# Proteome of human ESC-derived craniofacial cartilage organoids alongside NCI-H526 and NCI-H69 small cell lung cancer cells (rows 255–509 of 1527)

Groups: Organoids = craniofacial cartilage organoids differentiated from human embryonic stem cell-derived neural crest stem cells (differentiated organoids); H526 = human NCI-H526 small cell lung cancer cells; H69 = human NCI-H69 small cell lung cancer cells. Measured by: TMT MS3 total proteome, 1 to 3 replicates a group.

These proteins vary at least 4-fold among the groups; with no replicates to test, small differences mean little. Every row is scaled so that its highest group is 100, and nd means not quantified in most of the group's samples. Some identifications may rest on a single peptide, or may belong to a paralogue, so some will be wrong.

VCAN: Organoids = 100, H526 = 3, H69 = 3; CLMN: Organoids = 5, H526 = 100, H69 = 3; PM20D2: Organoids = 4, H526 = 10, H69 = 100; POU2F1: Organoids = 4, H526 = 100, H69 = 3; PPIC: Organoids = 100, H526 = 4, H69 = 10; GSTP1: Organoids = 54, H526 = 100, H69 = 18; SMAP2: Organoids = 20, H526 = 100, H69 = 28; CACYBP: Organoids = 22, H526 = 100, H69 = 86; BDH1: Organoids = 12, H526 = 100, H69 = 57; PIN4: Organoids = 10, H526 = 100, H69 = 65; YLPM1: Organoids = 23, H526 = 80, H69 = 100; HMGB2: Organoids = 11, H526 = 100, H69 = 94; P3H1: Organoids = 100, H526 = 4, H69 = 6; COL3A1: Organoids = 100, H526 = 2, H69 = 2; RUFY3: Organoids = 100, H526 = 13, H69 = 3; MDC1: Organoids = 9, H526 = 100, H69 = 61; ITGB5: Organoids = 100, H526 = 2, H69 = 1.
NUCB1: Organoids = 100, H526 = 19, H69 = 24; COL6A3: Organoids = 100, H526 = 3, H69 = 4; GYS1: Organoids = 100, H526 = 31, H69 = 13; TES: Organoids = 19, H526 = 100, H69 = 50; ITPR3: Organoids = 7, H526 = 4, H69 = 100; LUM: Organoids = 100, H526 = 2, H69 = 2; MGST1: Organoids = 60, H526 = 2, H69 = 100; TMED7: Organoids = 100, H526 = 18, H69 = 25; ALDOC: Organoids = 21, H526 = 100, H69 = 44; SH3GL2: Organoids = 7, H526 = 13, H69 = 100; NPC2: Organoids = 100, H526 = 13, H69 = 4; GRN: Organoids = 100, H526 = 26, H69 = 18; AHCYL2: Organoids = 100, H526 = 54, H69 = 25; RTN1: Organoids = 100, H526 = 7, H69 = 32; GSTM2: Organoids = 100, H526 = 71, H69 = 2; SORL1: Organoids = 6, H526 = 100, H69 = 11; CARMIL1: Organoids = 19, H526 = 17, H69 = 100.
GALNT2: Organoids = 100, H526 = 11, H69 = 10; S100A13: Organoids = 24, H526 = 100, H69 = 32; PPA1: Organoids = 25, H526 = 100, H69 = 84; REPS1: Organoids = 17, H526 = 23, H69 = 100; PGM2: Organoids = 10, H526 = 100, H69 = 52; PCNA: Organoids = 22, H526 = 58, H69 = 100; THBS2: Organoids = 100, H526 = 7, H69 = 2; POF1B: Organoids = 3, H526 = 100, H69 = 63; TLL2: Organoids = 100, H526 = 3, H69 = 2; LYPLA1: Organoids = 10, H526 = 100, H69 = 31; PLA2G4A: Organoids = 10, H526 = 100, H69 = 3; PKP3: Organoids = 1, H526 = 100, H69 = 1; BGN: Organoids = 100, H526 = 2, H69 = 2; DGKZ: Organoids = 23, H526 = 100, H69 = 44; FKBP7: Organoids = 100, H526 = 9, H69 = 9; HSPB1: Organoids = 100, H526 = 9, H69 = 95; PUF60: Organoids = 21, H526 = 100, H69 = 78.
PSME1: Organoids = 19, H526 = 100, H69 = 51; ANGPTL4: Organoids = 100, H526 = 1, H69 = 2; PUS7: Organoids = 22, H526 = 100, H69 = 85; DDC: Organoids = 3, H526 = 2, H69 = 100; HSPG2: Organoids = 100, H526 = 5, H69 = 4; GDF15: Organoids = 100, H526 = 2, H69 = 7; DNAJC13: Organoids = 100, H526 = 28, H69 = 21; PRPH: Organoids = 100, H526 = 8, H69 = 2; POGLUT2: Organoids = 100, H526 = 15, H69 = 54; CAMK2D: Organoids = 100, H526 = 43, H69 = 11; PPP1R12A: Organoids = 21, H526 = 72, H69 = 100; ERO1B: Organoids = 10, H526 = 10, H69 = 100; LFNG: Organoids = 100, H526 = 5, H69 = 3; CEP41: Organoids = 21, H526 = 20, H69 = 100; STXBP2: Organoids = 4, H526 = 63, H69 = 100; S100A6: Organoids = 5, H526 = 16, H69 = 100; CYB5A: Organoids = 16, H526 = 62, H69 = 100.
TSTD1: Organoids = 4, H526 = 100, H69 = 35; RPS6KA1: Organoids = 24, H526 = 100, H69 = 76; LLGL1: Organoids = 100, H526 = 17, H69 = 10; FABP7: Organoids = 41, H526 = 2, H69 = 100; KIT: Organoids = 7, H526 = 100, H69 = 21; ANXA4: Organoids = 33, H526 = 100, H69 = 4; GLB1: Organoids = 100, H526 = 19, H69 = 7; BAIAP2L1: Organoids = 8, H526 = 100, H69 = 86; TXNL4A: Organoids = 17, H526 = 82, H69 = 100; CIRBP: Organoids = 22, H526 = 36, H69 = 100; BCAP29: Organoids = 100, H526 = 31, H69 = 10; VAMP7: Organoids = 25, H526 = 100, H69 = 53; GPC4: Organoids = 100, H526 = 1, H69 = 1; LOXL2: Organoids = 100, H526 = 4, H69 = 4; KIF5C: Organoids = 42, H526 = 24, H69 = 100; RPAP3: Organoids = 20, H526 = 100, H69 = 91; TPD52: Organoids = 2, H526 = 100, H69 = 40.
HMGN3: Organoids = 10, H526 = 57, H69 = 100; COL26A1: Organoids = 100, H526 = <1, H69 = <1; BRD2: Organoids = 15, H526 = 68, H69 = 100; WNT5A: Organoids = 100, H526 = 1, H69 = 1; ARL8B: Organoids = 100, H526 = 25, H69 = 25; FHL1: Organoids = 100, H526 = 15, H69 = 50; RANBP1: Organoids = 24, H526 = 60, H69 = 100; COL6A2: Organoids = 100, H526 = 8, H69 = 7; RSF1: Organoids = 21, H526 = 100, H69 = 43; IDH1: Organoids = 100, H526 = 85, H69 = 18; SERPINB6: Organoids = 41, H526 = 100, H69 = 2; PBXIP1: Organoids = 75, H526 = 100, H69 = 9; RBP1: Organoids = 19, H526 = 3, H69 = 100; HMGA1: Organoids = 24, H526 = 100, H69 = 68; ABRACL: Organoids = 5, H526 = 15, H69 = 100; RCN2: Organoids = 100, H526 = 35, H69 = 19; ESRP1: Organoids = 3, H526 = 100, H69 = 91.
NELL1: Organoids = 6, H526 = 2, H69 = 100; CLCC1: Organoids = 100, H526 = 19, H69 = 28; PPM1G: Organoids = 21, H526 = 100, H69 = 75; PFDN2: Organoids = 16, H526 = 100, H69 = 52; UBAP2: Organoids = 5, H526 = 40, H69 = 100; STAT1: Organoids = 100, H526 = 52, H69 = 16; NES: Organoids = 100, H526 = 5, H69 = 5; ERGIC3: Organoids = 100, H526 = 32, H69 = 17; OAF: Organoids = 100, H526 = 7, H69 = 5; PDCD5: Organoids = 10, H526 = 100, H69 = 69; NAXE: Organoids = 15, H526 = 100, H69 = 39; PHYHIPL: Organoids = 45, H526 = 4, H69 = 100; CBX3: Organoids = 18, H526 = 78, H69 = 100; CAMK1D: Organoids = 58, H526 = 21, H69 = 100; FIP1L1: Organoids = 21, H526 = 100, H69 = 63; P4HA2: Organoids = 100, H526 = 4, H69 = 19; LUC7L: Organoids = 25, H526 = 14, H69 = 100.
SERPINE2: Organoids = 100, H526 = 4, H69 = 4; IGF2: Organoids = 100, H526 = 2, H69 = 4; PPP1R2: Organoids = 14, H526 = 100, H69 = 39; QPRT: Organoids = 71, H526 = 100, H69 = 5; SRPX2: Organoids = 100, H526 = 2, H69 = 2; ALDH4A1: Organoids = 100, H526 = 40, H69 = 8; PFDN6: Organoids = 15, H526 = 100, H69 = 52; SLTM: Organoids = 14, H526 = 100, H69 = 61; PRCP: Organoids = 100, H526 = 6, H69 = 4; OGN: Organoids = 100, H526 = <1, H69 = <1; LAMC1: Organoids = 100, H526 = 25, H69 = 64; MXRA5: Organoids = 100, H526 = 3, H69 = 3; DSG2: Organoids = 3, H526 = 100, H69 = 13; PEG10: Organoids = 10, H526 = 3, H69 = 100; CD59: Organoids = 100, H526 = 45, H69 = 25; TCEA1: Organoids = 11, H526 = 100, H69 = 45; OAT: Organoids = 69, H526 = 100, H69 = 16.
ICA1: Organoids = 11, H526 = 45, H69 = 100; SPON1: Organoids = 100, H526 = 3, H69 = 46; RAB5A: Organoids = 100, H526 = 45, H69 = 19; PLRG1: Organoids = 13, H526 = 100, H69 = 52; HMCES: Organoids = 20, H526 = 100, H69 = 35; ALDH1A3: Organoids = 100, H526 = 1, H69 = 1; SLC25A12: Organoids = 100, H526 = 52, H69 = 24; MRM1: Organoids = 11, H526 = 25, H69 = 100; IGF2BP2: Organoids = 100, H526 = 13, H69 = 4; GOLIM4: Organoids = 55, H526 = 12, H69 = 100; USP11: Organoids = 100, H526 = 24, H69 = 48; CAST: Organoids = 18, H526 = 24, H69 = 100; ACSF2: Organoids = 100, H526 = 10, H69 = 3; CHDH: Organoids = 15, H526 = 100, H69 = 12; SARNP: Organoids = 12, H526 = 100, H69 = 96; SPARC: Organoids = 100, H526 = 3, H69 = 2; LGALS3: Organoids = 100, H526 = 31, H69 = 4.
LUC7L2: Organoids = 23, H526 = 100, H69 = 56; HTATIP2: Organoids = 15, H526 = 82, H69 = 100; H6PD: Organoids = 100, H526 = 4, H69 = 2; LGALS3BP: Organoids = 100, H526 = 38, H69 = 15; LRRFIP1: Organoids = 13, H526 = 71, H69 = 100; MGMT: Organoids = 15, H526 = 100, H69 = 2; PPP5C: Organoids = 24, H526 = 72, H69 = 100; DCLK2: Organoids = 100, H526 = 5, H69 = 22; BCAT1: Organoids = 93, H526 = 100, H69 = 17; CDC5L: Organoids = 14, H526 = 100, H69 = 64; PTPRZ1: Organoids = 100, H526 = 7, H69 = 37; ANGPTL2: Organoids = 100, H526 = 2, H69 = 6; PCDH9: Organoids = 7, H526 = 1, H69 = 100; DNAJC8: Organoids = 17, H526 = 100, H69 = 56; RIF1: Organoids = 19, H526 = 100, H69 = 76; PAPOLA: Organoids = 21, H526 = 67, H69 = 100; POLR1G: Organoids = 8, H526 = 100, H69 = 86.
KNTC1: Organoids = 24, H526 = 70, H69 = 100; NPC1: Organoids = 100, H526 = 21, H69 = 61; ATAD2: Organoids = 15, H526 = 48, H69 = 100; IFT27: Organoids = 100, H526 = 42, H69 = 4; COL1A1: Organoids = 100, H526 = 8, H69 = 8; UPF3B: Organoids = 17, H526 = 100, H69 = 59; GPHN: Organoids = 31, H526 = 100, H69 = 3; LSR: Organoids = 2, H526 = 80, H69 = 100; HPRT1: Organoids = 13, H526 = 80, H69 = 100; QNG1: Organoids = 10, H526 = 81, H69 = 100; SYPL1: Organoids = 65, H526 = 15, H69 = 100; SNRPA: Organoids = 18, H526 = 100, H69 = 57; STRBP: Organoids = 24, H526 = 83, H69 = 100; INA: Organoids = 100, H526 = 9, H69 = 7; FSTL1: Organoids = 100, H526 = 2, H69 = 2; ERGIC1: Organoids = 100, H526 = 28, H69 = 4; PACSIN2: Organoids = 20, H526 = 34, H69 = 100.
PXDN: Organoids = 100, H526 = 3, H69 = 4; TCOF1: Organoids = 19, H526 = 71, H69 = 100; KNSTRN: Organoids = 14, H526 = 41, H69 = 100; TMEM263: Organoids = 100, H526 = 22, H69 = 89; PRRC2A: Organoids = 16, H526 = 100, H69 = 58; CD81: Organoids = 100, H526 = 19, H69 = 10; KCTD16: Organoids = 9, H526 = 2, H69 = 100; FBLN1: Organoids = 100, H526 = 19, H69 = 15; POGLUT1: Organoids = 100, H526 = 49, H69 = 24; SCG3: Organoids = 10, H526 = 39, H69 = 100; THOC1: Organoids = 23, H526 = 64, H69 = 100; SHTN1: Organoids = 20, H526 = 64, H69 = 100; ENPP4: Organoids = 13, H526 = 100, H69 = 70; GLDC: Organoids = 100, H526 = 19, H69 = 5; CHD1L: Organoids = 21, H526 = 100, H69 = 9; SRL: Organoids = 3, H526 = 100, H69 = 4; PLIN3: Organoids = 100, H526 = 49, H69 = 7.
GPX8: Organoids = 100, H526 = 2, H69 = 2; APOL2: Organoids = 100, H526 = 10, H69 = 53; CDKN2A: Organoids = 3, H526 = 59, H69 = 100; NUDT21: Organoids = 18, H526 = 100, H69 = 82; BMP1: Organoids = 100, H526 = 2, H69 = 3; NAPRT: Organoids = 8, H526 = 100, H69 = <1; DDX42: Organoids = 20, H526 = 89, H69 = 100; MMP14: Organoids = 100, H526 = 2, H69 = 2; PTPRF: Organoids = 14, H526 = 100, H69 = 21; PPP1R1B: Organoids = 1, H526 = 100, H69 = 56; ACSS1: Organoids = 26, H526 = 100, H69 = 15; ACAD8: Organoids = 42, H526 = 100, H69 = 17; COL5A2: Organoids = 100, H526 = 2, H69 = 1; PCOLCE: Organoids = 100, H526 = <1, H69 = <1; SLC2A1: Organoids = 100, H526 = 58, H69 = 15; CCN1: Organoids = 100, H526 = 3, H69 = 3; EPB41L1: Organoids = 100, H526 = 30, H69 = 11.
CHGB: Organoids = 9, H526 = 51, H69 = 100; SEMA3C: Organoids = 100, H526 = 1, H69 = 8; HDAC1: Organoids = 23, H526 = 100, H69 = 78; GAS2: Organoids = 25, H526 = 12, H69 = 100; PKIB: Organoids = 1, H526 = <1, H69 = 100; YTHDF3: Organoids = 24, H526 = 100, H69 = 75; SEMA3A: Organoids = 100, H526 = 2, H69 = 3; TATDN1: Organoids = 21, H526 = 100, H69 = 35; SAR1A: Organoids = 100, H526 = 23, H69 = 29; RNASEH2A: Organoids = 15, H526 = 100, H69 = 82; PALLD: Organoids = 100, H526 = 9, H69 = 48; AKAP12: Organoids = 100, H526 = 6, H69 = 4; PREX1: Organoids = 100, H526 = 28, H69 = 16; EPS15: Organoids = 55, H526 = 21, H69 = 100; SRPX: Organoids = 100, H526 = 7, H69 = 7; MNX1: Organoids = 1, H526 = 100, H69 = 42; ERLIN2: Organoids = 100, H526 = 21, H69 = 15.
PTN: Organoids = 100, H526 = 1, H69 = 3; COL12A1: Organoids = 100, H526 = 4, H69 = 3; RRAGB: Organoids = 100, H526 = 21, H69 = 28; TMED8: Organoids = 21, H526 = 68, H69 = 100; UXS1: Organoids = 100, H526 = 13, H69 = 11; ALDH5A1: Organoids = 100, H526 = 57, H69 = 18; RACGAP1: Organoids = 13, H526 = 100, H69 = 64; DDAH2: Organoids = 100, H526 = 38, H69 = 7; THOP1: Organoids = 24, H526 = 50, H69 = 100; LIPG: Organoids = 100, H526 = 2, H69 = 1; NACA: Organoids = 24, H526 = 100, H69 = 83; NUP153: Organoids = 15, H526 = 87, H69 = 100; PTTG1IP: Organoids = 100, H526 = 4, H69 = 19; CNPY4: Organoids = 100, H526 = 10, H69 = 20; ZMYM2: Organoids = 21, H526 = 100, H69 = 30; POFUT2: Organoids = 100, H526 = 25, H69 = 29; WBP11: Organoids = 11, H526 = 100, H69 = 56.